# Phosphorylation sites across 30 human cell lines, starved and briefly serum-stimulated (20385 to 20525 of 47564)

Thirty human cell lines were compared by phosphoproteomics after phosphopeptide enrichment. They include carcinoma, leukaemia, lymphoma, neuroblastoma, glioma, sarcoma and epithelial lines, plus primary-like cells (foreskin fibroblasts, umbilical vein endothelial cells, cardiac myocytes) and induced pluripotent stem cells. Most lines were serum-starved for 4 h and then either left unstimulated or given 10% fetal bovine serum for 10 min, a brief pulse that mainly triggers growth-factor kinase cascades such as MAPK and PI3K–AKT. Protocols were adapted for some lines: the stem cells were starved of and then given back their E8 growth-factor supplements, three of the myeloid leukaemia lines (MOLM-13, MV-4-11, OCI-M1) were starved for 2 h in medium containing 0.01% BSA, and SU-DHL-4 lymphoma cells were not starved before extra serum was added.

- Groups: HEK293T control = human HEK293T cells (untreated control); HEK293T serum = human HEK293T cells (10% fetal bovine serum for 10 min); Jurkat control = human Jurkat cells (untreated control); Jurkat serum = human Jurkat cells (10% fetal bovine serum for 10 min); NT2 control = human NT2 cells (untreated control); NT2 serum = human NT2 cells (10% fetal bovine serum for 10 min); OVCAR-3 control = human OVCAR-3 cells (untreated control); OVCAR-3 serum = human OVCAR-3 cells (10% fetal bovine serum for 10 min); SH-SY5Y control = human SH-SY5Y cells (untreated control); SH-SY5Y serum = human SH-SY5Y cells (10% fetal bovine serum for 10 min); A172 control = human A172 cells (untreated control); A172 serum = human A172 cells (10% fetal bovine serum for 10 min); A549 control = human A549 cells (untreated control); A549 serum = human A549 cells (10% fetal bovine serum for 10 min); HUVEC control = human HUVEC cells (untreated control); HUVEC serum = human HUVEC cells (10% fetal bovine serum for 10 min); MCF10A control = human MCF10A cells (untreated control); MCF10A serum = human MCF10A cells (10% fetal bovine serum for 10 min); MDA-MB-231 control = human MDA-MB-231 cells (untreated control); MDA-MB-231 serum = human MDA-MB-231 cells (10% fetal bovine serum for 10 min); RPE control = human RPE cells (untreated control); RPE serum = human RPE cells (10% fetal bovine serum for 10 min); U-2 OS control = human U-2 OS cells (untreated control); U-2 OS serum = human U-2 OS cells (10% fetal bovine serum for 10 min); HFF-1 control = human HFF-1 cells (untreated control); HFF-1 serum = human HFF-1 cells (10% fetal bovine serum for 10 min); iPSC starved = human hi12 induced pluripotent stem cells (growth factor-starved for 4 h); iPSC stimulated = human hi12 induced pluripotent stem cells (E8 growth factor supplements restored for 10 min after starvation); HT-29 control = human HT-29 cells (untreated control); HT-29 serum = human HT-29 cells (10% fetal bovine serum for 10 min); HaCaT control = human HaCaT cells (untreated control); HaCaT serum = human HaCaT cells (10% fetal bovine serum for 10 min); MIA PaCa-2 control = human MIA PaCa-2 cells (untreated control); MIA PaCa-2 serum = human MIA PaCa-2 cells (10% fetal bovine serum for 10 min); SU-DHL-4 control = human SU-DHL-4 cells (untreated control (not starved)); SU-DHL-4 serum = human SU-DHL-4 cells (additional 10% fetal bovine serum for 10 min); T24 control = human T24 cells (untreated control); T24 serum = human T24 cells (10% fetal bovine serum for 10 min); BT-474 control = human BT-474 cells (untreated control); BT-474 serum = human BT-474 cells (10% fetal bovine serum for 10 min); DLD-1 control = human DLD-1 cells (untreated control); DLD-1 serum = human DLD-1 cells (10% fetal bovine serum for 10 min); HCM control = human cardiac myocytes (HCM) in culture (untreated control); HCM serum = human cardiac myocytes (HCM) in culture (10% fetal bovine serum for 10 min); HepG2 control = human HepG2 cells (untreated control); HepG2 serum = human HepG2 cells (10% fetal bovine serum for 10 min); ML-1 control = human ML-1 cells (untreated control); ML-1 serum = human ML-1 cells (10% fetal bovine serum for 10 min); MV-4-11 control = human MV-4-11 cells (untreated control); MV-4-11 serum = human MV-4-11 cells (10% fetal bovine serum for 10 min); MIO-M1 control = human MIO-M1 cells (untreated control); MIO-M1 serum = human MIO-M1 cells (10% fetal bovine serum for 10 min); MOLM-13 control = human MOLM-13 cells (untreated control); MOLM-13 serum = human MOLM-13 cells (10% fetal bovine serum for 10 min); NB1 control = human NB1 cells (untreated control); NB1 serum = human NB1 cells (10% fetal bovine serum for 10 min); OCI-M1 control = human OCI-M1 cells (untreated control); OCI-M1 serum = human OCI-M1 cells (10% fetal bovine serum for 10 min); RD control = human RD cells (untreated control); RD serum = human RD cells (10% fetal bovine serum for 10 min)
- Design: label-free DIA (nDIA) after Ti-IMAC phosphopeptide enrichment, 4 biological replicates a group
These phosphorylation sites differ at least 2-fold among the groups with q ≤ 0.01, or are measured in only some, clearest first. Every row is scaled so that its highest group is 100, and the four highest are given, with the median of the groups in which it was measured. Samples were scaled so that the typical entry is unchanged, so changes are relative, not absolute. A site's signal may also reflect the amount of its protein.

- PALM2AKAP2 T403 PALM2-AKAP2 fusion protein [Q9Y2D5]	HCM control (100), HFF-1 control (97), HCM serum (94), HFF-1 serum (78), median of 24 (9)
- LYST S2128 Lysosomal-trafficking regulator [Q99698]	MV-4-11 serum (100), MV-4-11 control (90), MOLM-13 control (66), MOLM-13 serum (58), median of 18 (5)
- BTF3 S158 Transcription factor BTF3 [P20290]	MCF10A control (100), MCF10A serum (92), HEK293T control (91), HEK293T serum (77), median of 60 (33)
- SGK1 S74 Serine/threonine-protein kinase Sgk1 [O00141]	HUVEC serum (100), HUVEC control (84), HT-29 control (16), HT-29 serum (14), median of 12 (4)
- KLC4 S590 Kinesin light chain 4 [Q9NSK0]	HT-29 serum (100), HT-29 control (97), HepG2 control (97), HepG2 serum (96), median of 60 (28)
- TTBK2 T322 Tau-tubulin kinase 2 [Q6IQ55]	NB1 serum (100), NB1 control (72), RD serum (60), MIA PaCa-2 control (56), median of 24 (22)
- BAZ1B S1342 Tyrosine-protein kinase BAZ1B [Q9UIG0]	SU-DHL-4 control (100), SU-DHL-4 serum (93), T24 control (82), HEK293T serum (79), median of 60 (48)
- RAB11FIP1 S438 Rab11 family-interacting protein 1 [Q6WKZ4]	ML-1 control (100), MCF10A control (73), MCF10A serum (48), OVCAR-3 control (46), median of 22 (8)
- ACSL3 S683 Fatty acid CoA ligase Acsl3 [O95573]	HepG2 serum (100), MCF10A control (98), HepG2 control (89), MCF10A serum (87), median of 60 (23)
- SLC35B1 T76 Solute carrier family 35 member B1 [P78383]	NT2 serum (100), NT2 control (96), OCI-M1 control (48), OCI-M1 serum (45), median of 32 (21)
- PLEKHG2 S14 Pleckstrin homology domain-containing family G member 2 [Q9H7P9]	OVCAR-3 control (100), OVCAR-3 serum (55), HUVEC control (41), ML-1 control (19), median of 22 (4)
- GTF3C1 S1962 General transcription factor 3C polypeptide 1 [Q12789]	MV-4-11 control (100), MV-4-11 serum (98), HaCaT serum (22), MOLM-13 control (17), median of 16 (8)
- NOP56 S520 Nucleolar protein 56 [O00567]	Jurkat serum (100), MIA PaCa-2 serum (89), MIA PaCa-2 control (86), Jurkat control (82), median of 60 (48)
- FBXO30 S192 F-box only protein 30 [Q8TB52]	MCF10A serum (100), SU-DHL-4 control (69), iPSC stimulated (67), OCI-M1 serum (61), median of 24 (7)
- PPHLN1 S172 Periphilin-1 [Q8NEY8]	U-2 OS control (100), MIA PaCa-2 control (85), MIA PaCa-2 serum (84), DLD-1 control (76), median of 56 (28)
- MAP1B S1154 Microtubule-associated protein 1B [P46821]	A172 serum (100), HUVEC serum (68), iPSC stimulated (60), A172 control (55), median of 32 (9)
- UNC13D S784 Protein unc-13 homolog D [Q70J99]	DLD-1 control (100), DLD-1 serum (85), A172 serum (53), A172 control (44), median of 20 (16)
- ADGRL2 S1365 Adhesion G protein-coupled receptor L2 [O95490]	U-2 OS serum (100), OVCAR-3 serum (53), SH-SY5Y serum (38), NT2 serum (28), median of 20 (10)
- XPO1 S391 Exportin-1 [O14980]	NT2 serum (100), SU-DHL-4 control (100), RPE serum (95), SU-DHL-4 serum (94), median of 60 (46)
- GAGE7 T40 G antigen 7 [O76087]	RD serum (100), U-2 OS serum (94), RD control (60), U-2 OS control (30), median of 10 (14)
- ZNF800 S422 Zinc finger protein 800 [Q2TB10]	OVCAR-3 control (100), SH-SY5Y serum (94), SU-DHL-4 serum (70), MOLM-13 control (70), median of 24 (29)
- RBMX S280 RNA-binding motif protein, X chromosome [P38159]	SH-SY5Y serum (100), SU-DHL-4 serum (93), MIA PaCa-2 serum (79), MIA PaCa-2 control (78), median of 54 (22)
- PALMD Y267 Palmdelphin [Q9NP74]	HUVEC control (100), HUVEC serum (75), ML-1 control (4), BT-474 control (3), median of 10 (1)
- PKM S222 Pyruvate kinase PKM [P14618]	A549 control (100), A549 serum (93), HFF-1 control (65), RPE control (52), median of 58 (20)
- SF3B1 T436 Splicing factor 3B subunit 1 [O75533]	iPSC starved (100), HEK293T serum (93), HEK293T control (89), U-2 OS serum (85), median of 60 (45)
- MELK S505 Maternal embryonic leucine zipper kinase [Q14680]	MDA-MB-231 serum (100), MDA-MB-231 control (90), DLD-1 control (57), DLD-1 serum (57), median of 60 (30)
- NEFM S615 Neurofilament medium polypeptide [P07197]	NB1 control (100), NB1 serum (88), SH-SY5Y control (47), SH-SY5Y serum (30), median of 14 (12)
- PALB2 S660 Partner and localizer of BRCA2 [Q86YC2]	NT2 serum (100), NT2 control (81), MOLM-13 control (66), SU-DHL-4 serum (65), median of 58 (29)
- KIF13B S1382 Kinesin-like protein KIF13B [Q9NQT8]	HUVEC serum (100), HUVEC control (98), A549 control (58), A549 serum (33), median of 12 (18)
- CADPS S261 Calcium-dependent secretion activator 1 [Q9ULU8]	NB1 serum (100), MIO-M1 serum (39), HFF-1 serum (37), DLD-1 serum (36), median of 10 (4)
- PPP2R5C T385 Serine/threonine-protein phosphatase 2A 56 kDa regulatory subunit gamma isoform [Q13362]	SU-DHL-4 control (100), SU-DHL-4 serum (76), HepG2 control (50), HepG2 serum (43), median of 34 (16)
- COBL S1202 Protein cordon-bleu [O75128]	MCF10A serum (100), iPSC stimulated (39), MCF10A control (33), HaCaT serum (23), median of 6 (23)
- MPHOSPH9 S988 M-phase phosphoprotein 9 [Q99550]	HEK293T control (100), Jurkat serum (74), Jurkat control (71), NB1 control (58), median of 16 (32)
- MARK1 S556 Serine/threonine-protein kinase MARK1 [Q9P0L2]	SH-SY5Y serum (100), HEK293T serum (73), NB1 serum (61), SH-SY5Y control (36), median of 24 (13)
- DYRK3 Y369 Dual specificity tyrosine-phosphorylation-regulated kinase 3 [O43781]	OCI-M1 control (100), OCI-M1 serum (97), Jurkat control (55), MIO-M1 serum (52), median of 34 (20)
- MAP2 S1742 Microtubule-associated protein 2 [P11137]	RD control (100), RD serum (92), HCM control (52), SU-DHL-4 serum (51), median of 18 (13)
- C2orf49 T198 Ashwin [Q9BVC5]	HEK293T control (100), NT2 control (79), OVCAR-3 serum (61), Jurkat control (60), median of 30 (18)
- PLIN5 S277 Perilipin-5 [Q00G26]	HT-29 serum (100), HT-29 control (98), HepG2 control (81), HepG2 serum (80), median of 12 (12)
- SLX4 S960 Structure-specific endonuclease subunit SLX4 [Q8IY92]	SU-DHL-4 serum (100), MV-4-11 serum (93), MV-4-11 control (91), SU-DHL-4 control (71), median of 26 (43)
- ADCYAP1R1 S459 Pituitary adenylate cyclase-activating polypeptide type I receptor [P41586]	NB1 serum (100), NB1 control (81), SH-SY5Y control (7), SH-SY5Y serum (6), median of 8 (<1)
- CUEDC2 S110 CUE domain-containing protein 2 [Q9H467]	MIA PaCa-2 serum (100), Jurkat control (94), Jurkat serum (86), SH-SY5Y control (83), median of 60 (42)
- ANXA1 T216 Annexin A1 [P04083]	MIA PaCa-2 serum (100), MCF10A control (83), MCF10A serum (62), MIA PaCa-2 control (59), median of 26 (16)
- LIG1 S98 DNA ligase 1 [P18858]	T24 serum (100), OCI-M1 serum (37), OCI-M1 control (33), NT2 serum (33), median of 30 (14)
- NRCAM S1295 Neuronal cell adhesion molecule [Q92823]	BT-474 serum (100), A549 serum (93), A549 control (83), BT-474 control (79), median of 18 (20)
- GAB3 S482 GRB2-associated-binding protein 3 [Q8WWW8]	MV-4-11 control (100), MV-4-11 serum (97), OCI-M1 serum (81), HCM serum (67), median of 16 (12)
- TRIM35 S65 E3 ubiquitin-protein ligase TRIM35 [Q9UPQ4]	Jurkat control (100), NT2 control (62), HaCaT control (47), SU-DHL-4 serum (39), median of 28 (20)
- DAP S51 Death-associated protein 1 [P51397]	HFF-1 control (100), A172 serum (93), HFF-1 serum (88), A172 control (84), median of 60 (26)
- AHCYL1 S2 S-adenosylhomocysteine hydrolase-like protein 1 [O43865]	SU-DHL-4 serum (100), SU-DHL-4 control (98), HFF-1 serum (96), HCM serum (85), median of 60 (39)
- PCNX3 T370 Pecanex-like protein 3 [Q9H6A9]	HCM control (100), RPE control (90), MIO-M1 control (90), HCM serum (88), median of 60 (38)
- WDR81 S686 WD repeat-containing protein 81 [Q562E7]	HCM serum (100), NB1 serum (89), HCM control (79), NB1 control (69), median of 40 (18)
- VPS28 T8 Vacuolar protein sorting-associated protein 28 homolog [Q9UK41]	HCM serum (100), ML-1 serum (32), MOLM-13 control (27), BT-474 serum (26), median of 20 (15)
- FGD6 S410 FYVE, RhoGEF and PH domain-containing protein 6 [Q6ZV73]	HaCaT serum (100), HT-29 serum (97), HT-29 control (89), A549 control (51), median of 32 (21)
- RBM15B S562 Putative RNA-binding protein 15B [Q8NDT2]	T24 serum (100), BT-474 serum (80), MIO-M1 serum (79), SU-DHL-4 serum (76), median of 60 (33)
- CDCA3 T70 Cell division cycle-associated protein 3 [Q99618]	MDA-MB-231 control (100), NT2 control (87), MIO-M1 serum (46), SH-SY5Y serum (42), median of 42 (23)
- MFF S229 Mitochondrial fission factor [Q9GZY8]	NB1 control (100), NB1 serum (90), HCM control (18), DLD-1 control (17), median of 22 (11)
- PIK3C2A S1553 Phosphatidylinositol 4-phosphate 3-kinase C2 domain-containing subunit alpha [O00443]	HUVEC serum (100), HUVEC control (96), A549 serum (95), iPSC stimulated (91), median of 60 (39)
- LPAR3 S321 Lysophosphatidic acid receptor 3 [Q9UBY5]	NB1 serum (100), NT2 control (94), NB1 control (49), NT2 serum (42), median of 12 (11)
- MAGED2 T72 Melanoma-associated antigen D2 [Q9UNF1]	HaCaT control (100), NT2 control (61), T24 serum (55), HaCaT serum (51), median of 32 (16)
- KIAA1671 S244 Uncharacterized protein KIAA1671 [Q9BY89]	RPE serum (100), RPE control (96), HUVEC control (92), HUVEC serum (88), median of 48 (28)
- CSNK2B S209 Casein kinase II subunit beta [P67870]	Jurkat control (100), Jurkat serum (85), T24 control (60), HEK293T control (56), median of 60 (23)
- CHD3 T1541 Chromodomain-helicase-DNA-binding protein 3 [Q12873]	SU-DHL-4 control (100), SU-DHL-4 serum (81), OCI-M1 serum (69), BT-474 control (68), median of 46 (24)
- GNAS S532 Guanine nucleotide-binding protein G(s) subunit alpha isoforms XLas [Q5JWF2]	BT-474 control (100), BT-474 serum (88), iPSC stimulated (1), iPSC starved (1), median of 6 (1)
- MAP1A T2137 Microtubule-associated protein 1A [P78559]	HFF-1 serum (100), A172 serum (100), A172 control (80), U-2 OS serum (45), median of 20 (7)
- FKBP1A S68 Peptidyl-prolyl cis-trans isomerase FKBP1A [P62942]	HCM serum (100), HCM control (88), HUVEC control (70), HUVEC serum (45), median of 22 (8)
- SLITRK6 S728 SLIT and NTRK-like protein 6 [Q9H5Y7]	HT-29 serum (100), SH-SY5Y control (90), HT-29 control (87), SH-SY5Y serum (81), median of 16 (8)
- PHF14 S302 PHD finger protein 14 [O94880]	HaCaT serum (100), HaCaT control (75), OVCAR-3 control (68), MIA PaCa-2 control (61), median of 22 (22)
- ZNF598 S437 E3 ubiquitin-protein ligase ZNF598 [Q86UK7]	ML-1 serum (100), DLD-1 serum (89), MV-4-11 serum (87), MCF10A serum (82), median of 54 (25)
- CLIP1 S510 CAP-Gly domain-containing linker protein 1 [P30622]	RPE control (100), RPE serum (60), HepG2 serum (48), HepG2 control (43), median of 12 (19)
- CLUH S723 Clustered mitochondria protein homolog [O75153]	MOLM-13 control (100), MOLM-13 serum (98), MV-4-11 serum (83), OCI-M1 control (56), median of 22 (10)
- ITPR3 S1834 Inositol 1,4,5-trisphosphate-gated calcium channel ITPR3 [Q14573]	MCF10A serum (100), MCF10A control (99), RPE serum (56), MDA-MB-231 serum (29), median of 10 (22)
- FRS2 S211 Fibroblast growth factor receptor substrate 2 [Q8WU20]	HFF-1 serum (100), ML-1 serum (86), MIO-M1 serum (86), HCM serum (81), median of 46 (23)
- CPNE7 S628 Copine-7 [Q9UBL6]	RPE control (100), MIA PaCa-2 control (87), MIA PaCa-2 serum (66), RPE serum (57), median of 18 (30)
- CAMSAP3 T445 Calmodulin-regulated spectrin-associated protein 3 [Q9P1Y5]	BT-474 serum (100), HepG2 serum (64), BT-474 control (61), HepG2 control (43), median of 14 (10)
- EPS8L3 S557 Epidermal growth factor receptor kinase substrate 8-like protein 3 [Q8TE67]	HT-29 control (100), HT-29 serum (96), DLD-1 control (47), DLD-1 serum (40), median of 8 (39)
- HUWE1 S3662 E3 ubiquitin-protein ligase HUWE1 [Q7Z6Z7]	MDA-MB-231 serum (100), MDA-MB-231 control (95), NB1 serum (79), NB1 control (73), median of 60 (35)
- YWHAZ S110 14-3-3 protein zeta/delta [P63104]	BT-474 control (100), BT-474 serum (96), ML-1 control (89), ML-1 serum (72), median of 32 (22)
- SSH3 T17 Protein phosphatase Slingshot homolog 3 [Q8TE77]	BT-474 serum (100), BT-474 control (80), HT-29 serum (31), HFF-1 serum (25), median of 14 (8)
- DMXL2 S1143 DmX-like protein 2 [Q8TDJ6]	A172 control (100), A172 serum (84), MV-4-11 serum (68), U-2 OS serum (64), median of 32 (25)
- RAB13 T64 Ras-related protein Rab-13 [P51153]	HCM control (100), HCM serum (83), HFF-1 control (57), HFF-1 serum (43), median of 42 (17)
- LZTS2 Y90 Leucine zipper putative tumor suppressor 2 [Q9BRK4]	RD serum (100), U-2 OS control (59), RPE serum (52), BT-474 control (50), median of 22 (6)
- VPS13A Y2634 Intermembrane lipid transfer protein VPS13A [Q96RL7]	ML-1 serum (100), ML-1 control (94), OVCAR-3 control (55), SH-SY5Y control (40), median of 10 (17)
- SPAG9 T217 C-Jun-amino-terminal kinase-interacting protein 4 [O60271]	MIA PaCa-2 serum (100), MIA PaCa-2 control (77), HepG2 serum (73), HepG2 control (71), median of 60 (28)
- KIRREL1 S642 Kin of IRRE-like protein 1 [Q96J84]	U-2 OS serum (100), HFF-1 serum (98), MIA PaCa-2 control (41), MIO-M1 control (39), median of 40 (10)
- SCML2 Y611 Sex comb on midleg-like protein 2 [Q9UQR0]	HEK293T control (100), T24 control (18), HEK293T serum (13), SH-SY5Y serum (13), median of 30 (3)
- ZDHHC18 S61 Palmitoyltransferase ZDHHC18 [Q9NUE0]	RD control (100), NT2 control (94), A549 control (83), A549 serum (73), median of 36 (24)
- WASHC2A S423 WASH complex subunit 2A [Q641Q2]	HFF-1 serum (100), HCM serum (84), A172 serum (51), HUVEC serum (28), median of 26 (11)
- TUBB2A S75 Tubulin beta-2A chain [Q13885]	SU-DHL-4 serum (100), MOLM-13 control (74), OCI-M1 serum (69), OCI-M1 control (69), median of 20 (7)
- FAF1 S320 FAS-associated factor 1 [Q9UNN5]	MIA PaCa-2 control (100), SU-DHL-4 serum (95), MCF10A serum (90), RPE control (89), median of 60 (46)
- ANKRD11 S1990 Ankyrin repeat domain-containing protein 11 [Q6UB99]	SH-SY5Y control (100), T24 serum (75), T24 control (54), OVCAR-3 control (46), median of 26 (15)
- EVA1B T148 Protein eva-1 homolog B [Q9NVM1]	HFF-1 control (100), HCM control (90), HFF-1 serum (73), HCM serum (69), median of 16 (22)
- ARHGAP12 S240 Rho GTPase-activating protein 12 [Q8IWW6]	HFF-1 control (100), A549 control (86), A549 serum (81), HFF-1 serum (80), median of 60 (25)
- AHNAK2 S1418 and/or S2243 and/or S2408 Protein AHNAK2 [Q8IVF2]	ML-1 control (100), A172 serum (67), MIO-M1 serum (66), A172 control (65), median of 28 (23)
- TSTD2 S501 Thiosulfate sulfurtransferase/rhodanese-like domain-containing protein 2 [Q5T7W7]	U-2 OS serum (100), MV-4-11 serum (44), MV-4-11 control (40), A172 serum (35), median of 22 (14)
- ACKR3 S350 Atypical chemokine receptor 3 [P25106]	HFF-1 control (100), RPE serum (96), RPE control (92), HFF-1 serum (74), median of 22 (23)
- APC S1315 Adenomatous polyposis coli protein [P25054]	HepG2 control (100), HepG2 serum (86), DLD-1 control (46), DLD-1 serum (31), median of 20 (3)
- PRKDC S2612 DNA-dependent protein kinase catalytic subunit [P78527]	SU-DHL-4 control (100), MIA PaCa-2 serum (96), SU-DHL-4 serum (91), MV-4-11 serum (90), median of 60 (24)
- TWIST1 S45 Twist-related protein 1 [Q15672]	MIO-M1 serum (100), SH-SY5Y serum (65), MIO-M1 control (54), SH-SY5Y control (54), median of 10 (4)
- MAPRE3 S176 Microtubule-associated protein RP/EB family member 3 [Q9UPY8]	ML-1 serum (100), MIO-M1 serum (72), ML-1 control (51), HCM control (33), median of 26 (12)
- ZC3H18 S868 Zinc finger CCCH domain-containing protein 18 [Q86VM9]	HaCaT control (100), HaCaT serum (93), MIA PaCa-2 serum (63), NT2 serum (45), median of 60 (7)
- ZFHX4 T2709 Zinc finger homeobox protein 4 [Q86UP3]	RPE serum (100), HFF-1 serum (86), MIO-M1 serum (79), T24 serum (48), median of 18 (19)
- PTPN14 S614 Tyrosine-protein phosphatase non-receptor type 14 [Q15678]	A172 serum (100), A172 control (86), HUVEC serum (49), HUVEC control (46), median of 20 (27)
- GLE1 T102 mRNA export factor GLE1 [Q53GS7]	SH-SY5Y control (100), HCM control (99), SH-SY5Y serum (61), NT2 control (54), median of 42 (17)
- NCK1 Y112 SH2/SH3 adapter protein NCK1 [P16333]	HFF-1 serum (100), HCM serum (51), HFF-1 control (29), HCM control (24), median of 14 (11)
- LRRFIP1 S638 Leucine-rich repeat flightless-interacting protein 1 [Q32MZ4]	MCF10A control (100), MCF10A serum (89), BT-474 serum (72), HaCaT control (68), median of 48 (27)
- ILF3 S476 Interleukin enhancer-binding factor 3 [Q12906]	HUVEC serum (100), HUVEC control (62), OCI-M1 serum (29), OCI-M1 control (27), median of 58 (13)
- RPL29 S142 Large ribosomal subunit protein eL29 [P47914]	HCM serum (100), ML-1 serum (52), MIO-M1 serum (47), HaCaT serum (44), median of 60 (22)
- DYRK4 Y264 Dual specificity tyrosine-phosphorylation-regulated kinase 4 [Q9NR20]	RD control (100), RD serum (90), A172 serum (82), HEK293T serum (79), median of 60 (47)
- WWP2 S211 NEDD4-like E3 ubiquitin-protein ligase WWP2 [O00308]	T24 control (100), HaCaT control (81), HT-29 control (81), HT-29 serum (79), median of 60 (14)
- RTN3 S591 Reticulon-3 [O95197]	NB1 control (100), NB1 serum (79), OCI-M1 serum (56), OCI-M1 control (49), median of 14 (21)
- TTC7B S678 Tetratricopeptide repeat protein 7B [Q86TV6]	HEK293T control (100), HUVEC control (74), HEK293T serum (72), Jurkat control (56), median of 46 (8)
- SYNE2 S2420 Nesprin-2 [Q8WXH0]	HT-29 serum (100), RPE serum (98), HaCaT serum (69), T24 serum (64), median of 32 (10)
- TOPORS S194 E3 ubiquitin-protein ligase Topors [Q9NS56]	iPSC stimulated (100), iPSC starved (90), NT2 control (74), A549 serum (72), median of 60 (39)
- MKI67 S648 Proliferation marker protein Ki-67 [P46013]	HaCaT control (100), HaCaT serum (93), T24 control (72), OVCAR-3 control (70), median of 48 (37)
- SNRPF S2 Small nuclear ribonucleoprotein F [P62306]	SU-DHL-4 control (100), SU-DHL-4 serum (88), HT-29 serum (79), HT-29 control (73), median of 60 (20)
- TBC1D2 S267 TBC1 domain family member 2A [Q9BYX2]	T24 serum (100), A172 control (98), A172 serum (88), HaCaT control (65), median of 26 (21)
- MMACHC S271 Cyanocobalamin reductase / alkylcobalamin dealkylase [Q9Y4U1]	DLD-1 serum (100), HEK293T control (55), HEK293T serum (33), NT2 control (32), median of 22 (13)
- GAB1 S402 GRB2-associated-binding protein 1 [Q13480]	HEK293T control (100), OVCAR-3 control (63), HCM control (60), HaCaT control (43), median of 26 (15)
- ARHGAP12 T231 Rho GTPase-activating protein 12 [Q8IWW6]	HFF-1 control (100), A549 control (84), HFF-1 serum (80), A549 serum (79), median of 60 (25)
- CCDC88C S681 Protein Daple [Q9P219]	SU-DHL-4 control (100), Jurkat serum (57), SU-DHL-4 serum (48), Jurkat control (28), median of 14 (4)
- CENPT S397 Centromere protein T [Q96BT3]	HEK293T control (100), MIO-M1 serum (96), MIO-M1 control (96), HepG2 control (88), median of 60 (44)
- POC5 S564 Centrosomal protein POC5 [Q8NA72]	A172 serum (100), A172 control (97), SU-DHL-4 control (90), SU-DHL-4 serum (82), median of 44 (39)
- ERCC5 S318 DNA excision repair protein ERCC-5 [P28715]	HCM control (100), HT-29 control (31), HaCaT serum (31), HCM serum (27), median of 30 (5)
- NUMBL T279 Numb-like protein [Q9Y6R0]	MIO-M1 control (100), MIO-M1 serum (94), NB1 serum (57), HFF-1 serum (54), median of 46 (19)
- RPS27A T12 Ubiquitin-ribosomal protein eS31 fusion protein [P62979]	BT-474 control (100), BT-474 serum (90), RD control (26), NB1 serum (26), median of 46 (9)
- SLC66A2 S110 Solute carrier family 66 member 2 [Q8N2U9]	MIA PaCa-2 serum (100), SU-DHL-4 control (62), SU-DHL-4 serum (60), MIA PaCa-2 control (54), median of 14 (5)
- NFATC2IP S314 NFATC2-interacting protein [Q8NCF5]	MIA PaCa-2 serum (100), MIA PaCa-2 control (99), HEK293T serum (92), DLD-1 control (92), median of 60 (35)
- DNAJC21 S523 DnaJ homolog subfamily C member 21 [Q5F1R6]	HCM control (100), OVCAR-3 control (99), HCM serum (91), ML-1 serum (74), median of 18 (35)
- KCNH2 S239 Voltage-gated inwardly rectifying potassium channel KCNH2 [Q12809]	NB1 control (100), NB1 serum (92), SH-SY5Y control (42), SH-SY5Y serum (42), median of 14 (1)
- SCAPER S200 S phase cyclin A-associated protein in the endoplasmic reticulum [Q9BY12]	NB1 serum (100), MDA-MB-231 serum (64), NB1 control (64), HEK293T control (64), median of 26 (25)
- SRSF10 Y33 Serine/arginine-rich splicing factor 10 [O75494]	MCF10A control (100), MCF10A serum (82), OCI-M1 control (58), OCI-M1 serum (9), median of 6 (9)
- TBX2 S342 T-box transcription factor TBX2 [Q13207]	SH-SY5Y serum (100), SH-SY5Y control (80), NB1 serum (31), NB1 control (27), median of 12 (4)
- SBF2 S1687 Myotubularin-related protein 13 [Q86WG5]	HT-29 control (100), SH-SY5Y control (93), SH-SY5Y serum (88), HUVEC control (85), median of 52 (28)
- ZNF280C S80 Zinc finger protein 280C [Q8ND82]	DLD-1 serum (100), MIA PaCa-2 serum (81), A549 serum (66), T24 serum (65), median of 60 (23)
- SYNE2 S4110 and/or Y4111 Nesprin-2 [Q8WXH0]	RPE serum (100), RPE control (89), HUVEC serum (80), MDA-MB-231 serum (75), median of 24 (49)
- NACA S271 Nascent polypeptide-associated complex subunit alpha, muscle-specific form [E9PAV3]	RD serum (100), RD control (93), NB1 control (6), NB1 serum (5), median of 6 (5)
- ERBB2 T1240 Receptor tyrosine-protein kinase erbB-2 [P04626]	BT-474 control (100), BT-474 serum (98), iPSC starved (3), iPSC stimulated (1), median of 6 (1)
- MLLT1 S440 Protein ENL [Q03111]	MOLM-13 serum (100), MOLM-13 control (83), HUVEC control (79), HUVEC serum (73), median of 34 (24)
- GLCCI1 S223 Glucocorticoid-induced transcript 1 protein [Q86VQ1]	SH-SY5Y serum (100), HFF-1 control (85), SH-SY5Y control (83), HFF-1 serum (78), median of 60 (18)
- MKI67 S3128 Proliferation marker protein Ki-67 [P46013]	SU-DHL-4 control (100), SU-DHL-4 serum (79), MIA PaCa-2 control (64), DLD-1 serum (61), median of 32 (20)
- TNS2 T889 Tensin-2 [Q63HR2]	HFF-1 control (100), MIO-M1 control (21), ML-1 control (21), RPE control (15), median of 18 (3)
- KRT8 S212 Keratin, type II cytoskeletal 8 [P05787]	DLD-1 serum (100), DLD-1 control (88), MIA PaCa-2 control (28), BT-474 serum (27), median of 28 (8)